Protein levels in mouse Pfa1 fibroblasts lacking Txnrd1, with and without glutathione depletion by BSO

Pfa1 cells are immortalized mouse embryonic fibroblasts widely used to study ferroptosis, an iron-dependent cell death driven by lipid peroxidation. Thioredoxin reductase 1 (Txnrd1) is a selenoprotein that keeps the thioredoxin system reduced. Buthionine sulfoximine (BSO) blocks glutamate-cysteine ligase and so depletes glutathione. All cells were grown with liproxstatin-1, a radical-trapping antioxidant that prevents ferroptotic death, so oxidative stress could be studied without cells dying.

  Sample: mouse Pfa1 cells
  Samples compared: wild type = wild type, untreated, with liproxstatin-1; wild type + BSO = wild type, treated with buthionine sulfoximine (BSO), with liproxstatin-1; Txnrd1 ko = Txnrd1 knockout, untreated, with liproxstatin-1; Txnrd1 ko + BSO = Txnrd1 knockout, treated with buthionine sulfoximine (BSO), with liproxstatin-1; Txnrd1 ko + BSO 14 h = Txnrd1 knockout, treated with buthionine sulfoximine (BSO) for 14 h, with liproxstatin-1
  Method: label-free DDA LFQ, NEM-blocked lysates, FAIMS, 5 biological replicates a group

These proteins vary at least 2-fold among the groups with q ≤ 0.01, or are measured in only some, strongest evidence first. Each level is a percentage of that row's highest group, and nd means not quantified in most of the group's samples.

Aldh3a1 (Aldehyde dehydrogenase, dimeric NADP-preferring): wild type = 3, wild type + BSO = 4, Txnrd1 ko = 69, Txnrd1 ko + BSO = 27, Txnrd1 ko + BSO 14 h = 100; Nqo1 (NAD(P)H dehydrogenase [quinone] 1): wild type = 9, wild type + BSO = 6, Txnrd1 ko = 100, Txnrd1 ko + BSO = 54, Txnrd1 ko + BSO 14 h = 95; Col1a1 (Collagen alpha-1(I) chain): wild type = 74, wild type + BSO = 100, Txnrd1 ko = 44, Txnrd1 ko + BSO = 12, Txnrd1 ko + BSO 14 h = 17; Gadd45b (Growth arrest and DNA damage-inducible protein GADD45 beta): wild type = 14, wild type + BSO = nd, Txnrd1 ko = 9, Txnrd1 ko + BSO = 100, Txnrd1 ko + BSO 14 h = 34; Gstm1 (Glutathione S-transferase Mu 1): wild type = 9, wild type + BSO = 10, Txnrd1 ko = 58, Txnrd1 ko + BSO = 66, Txnrd1 ko + BSO 14 h = 100; Abcc4 (ATP-binding cassette sub-family C member 4): wild type = nd, wild type + BSO = 10, Txnrd1 ko = 76, Txnrd1 ko + BSO = 100, Txnrd1 ko + BSO 14 h = 98; Col1a2 (Collagen alpha-2(I) chain): wild type = 91, wild type + BSO = 100, Txnrd1 ko = 66, Txnrd1 ko + BSO = 26, Txnrd1 ko + BSO 14 h = 27; Gpx1 (Glutathione peroxidase 1): wild type = 14, wild type + BSO = 14, Txnrd1 ko = 57, Txnrd1 ko + BSO = 69, Txnrd1 ko + BSO 14 h = 100; Tagln (Transgelin): wild type = 41, wild type + BSO = 20, Txnrd1 ko = 82, Txnrd1 ko + BSO = 100, Txnrd1 ko + BSO 14 h = 88; Gstm2 (Glutathione S-transferase Mu 2): wild type = 17, wild type + BSO = 27, Txnrd1 ko = 100, Txnrd1 ko + BSO = 80, Txnrd1 ko + BSO 14 h = 87; Gpc1 (Glypican-1): wild type = 35, wild type + BSO = 28, Txnrd1 ko = 84, Txnrd1 ko + BSO = 32, Txnrd1 ko + BSO 14 h = 100; Anxa8 (Annexin A8): wild type = 31, wild type + BSO = 24, Txnrd1 ko = 100, Txnrd1 ko + BSO = 85, Txnrd1 ko + BSO 14 h = 83; Blvrb (Flavin reductase (NADPH)): wild type = 29, wild type + BSO = 40, Txnrd1 ko = 89, Txnrd1 ko + BSO = 77, Txnrd1 ko + BSO 14 h = 100; P4ha1 (Prolyl 4-hydroxylase subunit alpha-1): wild type = 100, wild type + BSO = 94, Txnrd1 ko = 33, Txnrd1 ko + BSO = 55, Txnrd1 ko + BSO 14 h = 44; Pcolce (Procollagen C-endopeptidase enhancer 1): wild type = 95, wild type + BSO = 100, Txnrd1 ko = 70, Txnrd1 ko + BSO = 42, Txnrd1 ko + BSO 14 h = 52; Fn1 (Fibronectin): wild type = 100, wild type + BSO = 97, Txnrd1 ko = 46, Txnrd1 ko + BSO = 67, Txnrd1 ko + BSO 14 h = 44; Hmox1 (Heme oxygenase 1): wild type = 51, wild type + BSO = 86, Txnrd1 ko = 44, Txnrd1 ko + BSO = 100, Txnrd1 ko + BSO 14 h = 95; Prrc1 (Protein PRRC1): wild type = 49, wild type + BSO = 43, Txnrd1 ko = 82, Txnrd1 ko + BSO = 82, Txnrd1 ko + BSO 14 h = 100; Palld (Palladin): wild type = 100, wild type + BSO = 100, Txnrd1 ko = 91, Txnrd1 ko + BSO = 74, Txnrd1 ko + BSO 14 h = 46.

Classic Nrf2 target proteins, including Nqo1, Aldh3a1, Gstm1 and Abcc4, are higher in the Txnrd1 knockout groups than in wild-type cells, which fits the known activation of Nrf2 when thioredoxin reductase is lost. Heme oxygenase 1 is highest where BSO was given. Collagen I chains and other matrix proteins are lower in the knockout, which may partly reflect the knockout being a separately derived cell line rather than the gene loss itself.